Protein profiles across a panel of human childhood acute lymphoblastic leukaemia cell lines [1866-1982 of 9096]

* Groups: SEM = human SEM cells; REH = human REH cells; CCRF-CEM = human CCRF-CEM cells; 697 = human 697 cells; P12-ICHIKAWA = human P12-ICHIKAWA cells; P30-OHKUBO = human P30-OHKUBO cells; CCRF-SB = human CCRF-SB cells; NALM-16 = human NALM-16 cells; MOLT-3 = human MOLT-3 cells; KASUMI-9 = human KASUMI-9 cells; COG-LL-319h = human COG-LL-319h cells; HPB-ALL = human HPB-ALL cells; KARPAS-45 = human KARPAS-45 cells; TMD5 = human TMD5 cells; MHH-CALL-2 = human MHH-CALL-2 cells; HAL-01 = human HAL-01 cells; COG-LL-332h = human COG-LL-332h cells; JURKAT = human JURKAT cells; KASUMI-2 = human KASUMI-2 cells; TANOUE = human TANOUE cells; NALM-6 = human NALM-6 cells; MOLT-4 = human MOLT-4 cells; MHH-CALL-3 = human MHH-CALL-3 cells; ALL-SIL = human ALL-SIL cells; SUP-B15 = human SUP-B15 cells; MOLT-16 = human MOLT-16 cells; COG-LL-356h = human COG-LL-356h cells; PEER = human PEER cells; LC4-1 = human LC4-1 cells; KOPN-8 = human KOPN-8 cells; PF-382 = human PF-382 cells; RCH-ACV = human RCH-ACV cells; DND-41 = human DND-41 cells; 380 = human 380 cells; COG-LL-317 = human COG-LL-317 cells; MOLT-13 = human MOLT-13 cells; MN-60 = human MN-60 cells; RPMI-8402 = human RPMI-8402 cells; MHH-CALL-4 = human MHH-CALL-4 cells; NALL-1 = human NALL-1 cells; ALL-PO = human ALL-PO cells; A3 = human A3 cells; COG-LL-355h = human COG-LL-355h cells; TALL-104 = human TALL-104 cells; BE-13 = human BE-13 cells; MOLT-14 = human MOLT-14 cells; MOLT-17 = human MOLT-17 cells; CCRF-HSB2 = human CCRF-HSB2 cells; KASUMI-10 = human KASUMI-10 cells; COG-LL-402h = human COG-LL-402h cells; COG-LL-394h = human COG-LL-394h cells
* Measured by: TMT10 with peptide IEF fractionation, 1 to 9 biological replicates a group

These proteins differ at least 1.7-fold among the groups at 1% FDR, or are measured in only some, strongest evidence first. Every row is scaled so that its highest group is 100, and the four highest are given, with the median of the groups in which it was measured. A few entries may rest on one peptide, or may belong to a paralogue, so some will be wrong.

Caspase activity and apoptosis inhibitor 1 (CAAP1): MHH-CALL-2 (100), HPB-ALL (99), CCRF-HSB2 (93), MN-60 (92), median of 51 (74); Monocarboxylate transporter 4 (SLC16A3): CCRF-HSB2 (100), TALL-104 (71), TANOUE (65), MOLT-16 (54), median of 51 (18); Microtubule-associated serine/threonine-protein kinase 3 (MAST3): COG-LL-355h (100), MHH-CALL-3 (94), KASUMI-10 (92), KASUMI-9 (83), median of 51 (49); Serine racemase (SRR): KARPAS-45 (100), NALM-16 (90), TMD5 (86), COG-LL-402h (86), median of 51 (59); Zinc finger MYM-type protein 1 (ZMYM1): RPMI-8402 (100), A3 (81), MOLT-13 (79), ALL-PO (77), median of 51 (53); Serpin H1 (SERPINH1): ALL-PO (100), SUP-B15 (99), SEM (93), NALM-6 (76), median of 51 (49); Membrane protein MLC1 (MLC1): KASUMI-10 (100), PEER (46), ALL-PO (43), SUP-B15 (40), median of 50 (11); Nuclear receptor coactivator 2 (NCOA2): SUP-B15 (100), RCH-ACV (68), P30-OHKUBO (67), 697 (62), median of 51 (44); Caspase-6 (CASP6): RPMI-8402 (100), MOLT-4 (80), PEER (75), PF-382 (68), median of 51 (42); Phospholipid-transporting ATPase VD (ATP10D): 697 (100), MHH-CALL-3 (75), TALL-104 (74), COG-LL-356h (71), median of 51 (36); Molybdopterin synthase sulfur carrier subunit (MOCS2): A3 (100), DND-41 (94), JURKAT (84), PF-382 (78), median of 51 (52); Granzyme M (GZMM): TALL-104 (100), P12-ICHIKAWA (79), CCRF-CEM (76), COG-LL-332h (50), median of 47 (10); Ubiquitin-conjugating enzyme E2 E3 (UBE2E3): RCH-ACV (100), SUP-B15 (68), KASUMI-9 (62), COG-LL-402h (60), median of 51 (32); Protein BCAP (ODF2L): MOLT-4 (100), ALL-PO (97), MOLT-17 (94), PF-382 (80), median of 51 (53); Purine nucleoside phosphorylase (PNP): KASUMI-2 (100), COG-LL-319h (88), MHH-CALL-3 (74), COG-LL-402h (67), median of 51 (42); Lysophosphatidic acid phosphatase type 6 (ACP6): LC4-1 (100), MOLT-14 (82), TALL-104 (73), P12-ICHIKAWA (71), median of 51 (43); DnaJ homolog subfamily B member 5 (DNAJB5): CCRF-HSB2 (100), BE-13 (93), MOLT-16 (88), MOLT-17 (82), median of 51 (34); Interleukin-17 receptor A (IL17RA): CCRF-CEM (100), TMD5 (64), KASUMI-10 (57), MOLT-17 (56), median of 51 (33); Histone deacetylase 5 (HDAC5): COG-LL-402h (100), MHH-CALL-3 (94), MHH-CALL-4 (87), COG-LL-319h (85), median of 51 (57); Rho GTPase-activating protein 45 (ARHGAP45): TALL-104 (100), KOPN-8 (71), KASUMI-10 (71), CCRF-HSB2 (70), median of 51 (47); Transmembrane channel-like protein 8 (TMC8): COG-LL-355h (100), TALL-104 (99), ALL-SIL (75), MOLT-14 (73), median of 51 (35); Reticulocalbin-1 (RCN1): 697 (100), SEM (100), RPMI-8402 (94), CCRF-SB (92), median of 51 (62); Monoacylglycerol lipase ABHD6 (ABHD6): CCRF-SB (100), COG-LL-355h (86), COG-LL-356h (63), TALL-104 (61), median of 51 (34); BAH domain and coiled-coil containing 1 (BAHCC1): NALL-1 (100), COG-LL-402h (75), KASUMI-9 (72), ALL-PO (68), median of 51 (42); Pseudouridylate synthase 7 homolog (PUS7): ALL-PO (100), TANOUE (93), SEM (81), KASUMI-2 (77), median of 51 (48); Protein spire homolog 1 (SPIRE1): NALM-16 (100), MOLT-16 (89), HAL-01 (69), LC4-1 (66), median of 49 (12); MICAL-like protein 1 (MICALL1): NALL-1 (100), MHH-CALL-4 (96), SUP-B15 (91), KOPN-8 (86), median of 51 (60); Proton-activated chloride channel (PACC1): MHH-CALL-3 (100), KASUMI-9 (92), COG-LL-319h (92), COG-LL-402h (90), median of 51 (58); Very long-chain specific acyl-CoA dehydrogenase, mitochondrial (ACADVL): TALL-104 (100), KASUMI-10 (76), COG-LL-394h (70), COG-LL-402h (58), median of 51 (36); Fumarylacetoacetase (FAH): PEER (100), BE-13 (93), MOLT-16 (91), MOLT-17 (79), median of 51 (40).
potassium voltage-gated channel subfamily Q member 5 (KCNQ5): NALM-6 (100), 697 (98), COG-LL-319h (94), COG-LL-402h (90), median of 51 (42); MER proto-oncogene, tyrosine kinase (MERTK): KASUMI-2 (100), COG-LL-319h (73), MHH-CALL-3 (65), COG-LL-402h (59), median of 51 (15); period circadian regulator 3 (PER3): LC4-1 (100), KASUMI-9 (58), TMD5 (50), P30-OHKUBO (41), median of 51 (7); Equilibrative nucleoside transporter 2 (SLC29A2): TANOUE (100), CCRF-HSB2 (90), KASUMI-2 (75), 697 (74), median of 49 (30); Homeobox protein HMX2 (HMX2): REH (100), 697 (62), KASUMI-9 (57), COG-LL-402h (40), median of 43 (11); Chromodomain-helicase-DNA-binding protein 7 (CHD7): TANOUE (100), REH (98), 697 (92), SUP-B15 (92), median of 51 (48); Low-density lipoprotein receptor-related protein 12 (LRP12): COG-LL-317 (100), JURKAT (47), DND-41 (37), COG-LL-332h (37), median of 51 (21); G-protein coupled receptor-associated sorting protein 2 (GPRASP2): RPMI-8402 (100), MOLT-4 (70), KASUMI-10 (57), REH (51), median of 48 (18); Arf-GAP with Rho-GAP domain, ANK repeat and PH domain-containing protein 1 (ARAP1): CCRF-SB (100), TALL-104 (99), COG-LL-356h (89), P12-ICHIKAWA (77), median of 51 (53); WD repeat, SAM and U-box domain-containing protein 1 (WDSUB1): COG-LL-394h (100), KASUMI-2 (74), COG-LL-402h (66), 380 (65), median of 51 (43); Short-chain dehydrogenase/reductase 3 (DHRS3): DND-41 (100), COG-LL-355h (88), ALL-SIL (78), TMD5 (53), median of 50 (14); Protein phosphatase 1 regulatory subunit 3E (PPP1R3E): COG-LL-394h (100), NALM-16 (79), MHH-CALL-2 (63), COG-LL-355h (51), median of 51 (26); prune homolog 2 with BCH domain (PRUNE2): SEM (100), MOLT-13 (98), P12-ICHIKAWA (93), RPMI-8402 (66), median of 51 (19); BRD4-interacting chromatin-remodeling complex-associated protein (BICRA): HPB-ALL (100), NALM-16 (88), KASUMI-9 (87), COG-LL-402h (87), median of 51 (74); TBC1 domain family member 24 (TBC1D24): COG-LL-394h (100), MN-60 (86), ALL-PO (81), LC4-1 (80), median of 51 (52); nuclear factor, erythroid 2 (NFE2): RPMI-8402 (100), BE-13 (99), MOLT-13 (81), MOLT-14 (46), median of 30 (12); LIM domain kinase 1 (LIMK1): CCRF-SB (100), COG-LL-356h (81), MN-60 (80), TALL-104 (76), median of 51 (38); DnaJ homolog subfamily C member 3 (DNAJC3): TALL-104 (100), MOLT-16 (70), TANOUE (69), CCRF-SB (62), median of 51 (35); E3 ubiquitin-protein ligase NEDD4-like (NEDD4L): NALM-16 (100), TMD5 (88), SUP-B15 (86), KASUMI-2 (79), median of 51 (47); fatty acid desaturase 1 (FADS1): RPMI-8402 (100), P12-ICHIKAWA (97), CCRF-HSB2 (92), 697 (75), median of 51 (39); Sorting nexin-18 (SNX18): KOPN-8 (100), COG-LL-394h (91), KASUMI-10 (83), MHH-CALL-3 (77), median of 51 (41); Centlein (CNTLN): KARPAS-45 (100), 697 (82), SEM (80), SUP-B15 (77), median of 51 (48); Ras-related protein Rab-38 (RAB38): COG-LL-356h (100), CCRF-SB (92), TMD5 (81), LC4-1 (50), median of 49 (16); B-cell CLL/lymphoma 9-like protein (BCL9L): SEM (100), SUP-B15 (92), MHH-CALL-4 (78), RCH-ACV (77), median of 51 (49); Phospholipase D1 (PLD1): CCRF-SB (100), MHH-CALL-3 (64), COG-LL-319h (54), SEM (54), median of 51 (14); Sortilin (SORT1): A3 (100), COG-LL-317 (95), COG-LL-332h (90), MOLT-3 (85), median of 51 (54); Nuclear factor of activated T-cells, cytoplasmic 1 (NFATC1): P30-OHKUBO (100), LC4-1 (76), KASUMI-9 (66), TANOUE (47), median of 51 (25); Protein Jade-3 (JADE3): KASUMI-10 (100), KOPN-8 (79), TANOUE (71), KARPAS-45 (65), median of 51 (50); PMS1 protein homolog 1 (PMS1): SEM (100), MOLT-3 (91), 697 (84), MOLT-16 (80), median of 51 (61); 7-methylguanosine phosphate-specific 5'-nucleotidase (NT5C3B): COG-LL-402h (100), MOLT-14 (88), PF-382 (84), JURKAT (83), median of 51 (53).
FH1/FH2 domain-containing protein 1 (FHOD1): SEM (100), TALL-104 (99), CCRF-SB (97), KOPN-8 (96), median of 51 (45); Zinc finger protein 385A (ZNF385A): RPMI-8402 (100), P12-ICHIKAWA (85), COG-LL-332h (79), BE-13 (69), median of 51 (37); Cyclin-dependent kinase 4 inhibitor C (CDKN2C): ALL-PO (100), KARPAS-45 (57), MN-60 (47), COG-LL-394h (45), median of 51 (24); Protein ELFN1 (ELFN1): MHH-CALL-4 (100), REH (45), MHH-CALL-2 (32), COG-LL-394h (21), median of 47 (7); Pleckstrin homology-like domain family B member 3 (PHLDB3): A3 (100), JURKAT (85), HPB-ALL (63), MOLT-3 (62), median of 51 (35); Transcription factor ETV6 (ETV6): BE-13 (100), MOLT-13 (88), RPMI-8402 (84), TMD5 (80), median of 51 (43); Basement membrane-specific heparan sulfate proteoglycan core protein (HSPG2): NALL-1 (100), ALL-PO (74), 697 (54), RCH-ACV (50), median of 51 (17); Rap1 GTPase-GDP dissociation stimulator 1 (RAP1GDS1): JURKAT (100), CCRF-CEM (94), DND-41 (93), TALL-104 (92), median of 51 (50); Zinc finger protein 264 (ZNF264): P12-ICHIKAWA (100), COG-LL-355h (87), CCRF-HSB2 (62), PF-382 (60), median of 51 (42); Ubiquitin carboxyl-terminal hydrolase MINDY-3 (MINDY3): A3 (100), HPB-ALL (84), TANOUE (84), BE-13 (82), median of 51 (53); cAMP-dependent protein kinase catalytic subunit PRKX (PRKX): LC4-1 (100), TALL-104 (76), NALL-1 (48), MOLT-16 (46), median of 51 (27); Cell division cycle-associated 7-like protein (CDCA7L): KARPAS-45 (100), 380 (96), COG-LL-319h (95), A3 (90), median of 51 (55); Phosphofurin acidic cluster sorting protein 1 (PACS1): TALL-104 (100), COG-LL-394h (92), COG-LL-355h (86), MHH-CALL-4 (65), median of 51 (45); Interferon-induced protein with tetratricopeptide repeats 2 (IFIT2): COG-LL-356h (100), CCRF-SB (58), COG-LL-355h (41), COG-LL-394h (32), median of 51 (15); Intron Large complex component GCFC2 (GCFC2): NALL-1 (100), DND-41 (90), MOLT-4 (88), HPB-ALL (87), median of 51 (58); Glutamate--cysteine ligase catalytic subunit (GCLC): TALL-104 (100), BE-13 (97), PEER (90), MOLT-4 (77), median of 51 (50); Syntaxin-1B (STX1B): MOLT-13 (100), MOLT-3 (70), MOLT-14 (48), PF-382 (36), median of 43 (6); ATPase plasma membrane Ca2+ transporting 1 (ATP2B1): KASUMI-10 (100), SEM (96), MN-60 (88), NALM-16 (86), median of 51 (46); SH2B adapter protein 2 (SH2B2): COG-LL-356h (100), CCRF-SB (100), MN-60 (81), TANOUE (54), median of 51 (31); Cytosolic phospholipase A2 (PLA2G4A): CCRF-SB (100), SEM (92), COG-LL-356h (79), ALL-PO (61), median of 51 (12); SLAM family member 7 (SLAMF7): TALL-104 (100), COG-LL-356h (84), CCRF-SB (58), LC4-1 (14), median of 49 (6); Protein FAM185A (FAM185A): TALL-104 (100), KASUMI-10 (74), COG-LL-356h (66), MOLT-4 (65), median of 51 (39); Inositol hexakisphosphate and diphosphoinositol-pentakisphosphate kinase 2 (PPIP5K2): TMD5 (100), SUP-B15 (55), NALL-1 (53), LC4-1 (50), median of 51 (32); Serine/threonine-protein kinase TBK1 (TBK1): TALL-104 (100), COG-LL-356h (67), CCRF-SB (67), ALL-PO (50), median of 51 (32); Serine palmitoyltransferase 3 (SPTLC3): 697 (100), KASUMI-2 (91), COG-LL-319h (75), MOLT-14 (69), median of 48 (16); Transcription termination factor 2, mitochondrial (MTERF2): ALL-PO (100), 697 (89), NALM-6 (76), TMD5 (74), median of 51 (41); V-type proton ATPase subunit G 2 (ATP6V1G2): MOLT-13 (100), P12-ICHIKAWA (71), MOLT-3 (68), PEER (64), median of 51 (33); Interferon-induced protein 44 (IFI44): CCRF-SB (100), COG-LL-356h (100), MN-60 (25), MOLT-3 (16), median of 51 (7); Magnesium transporter MRS2 homolog, mitochondrial (MRS2): ALL-PO (100), LC4-1 (93), P12-ICHIKAWA (86), MOLT-3 (81), median of 51 (55); LIM and SH3 domain protein 1 (LASP1): TALL-104 (100), CCRF-HSB2 (48), COG-LL-394h (47), COG-LL-332h (43), median of 51 (28).
Hormone-sensitive lipase (LIPE): MOLT-16 (100), MHH-CALL-3 (81), MOLT-17 (75), MOLT-3 (75), median of 51 (59); Zinc finger and BTB domain-containing protein 10 (ZBTB10): SUP-B15 (100), 697 (67), HPB-ALL (61), RCH-ACV (59), median of 51 (39); 1-acyl-sn-glycerol-3-phosphate acyltransferase delta (AGPAT4): PEER (100), BE-13 (67), CCRF-CEM (65), KASUMI-10 (57), median of 51 (35); Intraflagellar transport protein 88 homolog (IFT88): MOLT-14 (100), MOLT-3 (84), P12-ICHIKAWA (76), COG-LL-402h (72), median of 51 (45); Sideroflexin-5 (SFXN5): COG-LL-394h (100), MHH-CALL-4 (84), 380 (79), KASUMI-10 (70), median of 51 (35); novel protein (AC068234.1): COG-LL-356h (100), JURKAT (49), CCRF-SB (49), PF-382 (39), median of 51 (11); Mediator of RNA polymerase II transcription subunit 13-like (MED13L): KASUMI-10 (100), RPMI-8402 (87), P12-ICHIKAWA (82), KARPAS-45 (69), median of 51 (44); Tyrosine-protein kinase Fyn (FYN): TALL-104 (100), COG-LL-317 (88), DND-41 (84), MOLT-13 (75), median of 51 (34); Nuclear autoantigen Sp-100 (SP100): TALL-104 (100), COG-LL-356h (93), CCRF-SB (79), MHH-CALL-3 (69), median of 51 (34); DNA topoisomerase 2-beta (TOP2B): RCH-ACV (100), COG-LL-402h (88), COG-LL-319h (72), SUP-B15 (69), median of 51 (20); ATP-dependent 6-phosphofructokinase, liver type (PFKL): MHH-CALL-2 (100), 380 (67), MHH-CALL-4 (65), HAL-01 (60), median of 51 (32); Cyclin-dependent kinase 6 (CDK6): MOLT-4 (100), PF-382 (98), MOLT-3 (91), MOLT-14 (77), median of 51 (43); Heparan-alpha-glucosaminide N-acetyltransferase (HGSNAT): COG-LL-355h (100), MOLT-13 (57), TMD5 (47), MOLT-14 (45), median of 51 (25); RNA exonuclease 4 (REXO4): TANOUE (100), ALL-PO (80), A3 (75), MOLT-17 (74), median of 51 (48); EEF1A lysine methyltransferase 1 (EEF1AKMT1): ALL-PO (100), KASUMI-2 (89), TANOUE (84), TMD5 (77), median of 51 (60); Protein EURL homolog (EURL): MOLT-16 (100), LC4-1 (90), KASUMI-9 (60), P30-OHKUBO (53), median of 51 (38); Bridging integrator 3 (BIN3): COG-LL-356h (100), HPB-ALL (92), MN-60 (85), 380 (80), median of 51 (47); novel transcript (AP003108.2): 380 (100), LC4-1 (98), COG-LL-355h (60), KOPN-8 (57), median of 51 (35); Phosphatidylglycerophosphatase and protein-tyrosine phosphatase 1 (PTPMT1): LC4-1 (100), TMD5 (100), COG-LL-394h (98), NALL-1 (89), median of 51 (60); ATP-binding cassette sub-family A member 2 (ABCA2): KASUMI-10 (100), MHH-CALL-2 (74), SEM (72), MHH-CALL-4 (62), median of 51 (36); Carboxylesterase 3 (CES3): A3 (100), P12-ICHIKAWA (73), RPMI-8402 (71), ALL-SIL (70), median of 50 (20); Cell adhesion molecule 4 (CADM4): RCH-ACV (100), 697 (96), REH (75), KASUMI-2 (67), median of 51 (35); Stathmin-3 (STMN3): ALL-SIL (100), RCH-ACV (99), MOLT-3 (94), DND-41 (85), median of 51 (35); Protein FAM3C (FAM3C): TALL-104 (100), COG-LL-356h (72), MHH-CALL-2 (65), TANOUE (64), median of 51 (38); Ferroptosis suppressor protein 1 (AIFM2): CCRF-SB (100), COG-LL-356h (88), TALL-104 (81), KOPN-8 (69), median of 51 (23); Cytohesin-2 (CYTH2): TALL-104 (100), MHH-CALL-2 (87), TMD5 (77), DND-41 (60), median of 51 (32); Mitochondrial carnitine/acylcarnitine carrier protein (SLC25A20): TALL-104 (100), MOLT-13 (60), COG-LL-317 (54), COG-LL-394h (50), median of 51 (25).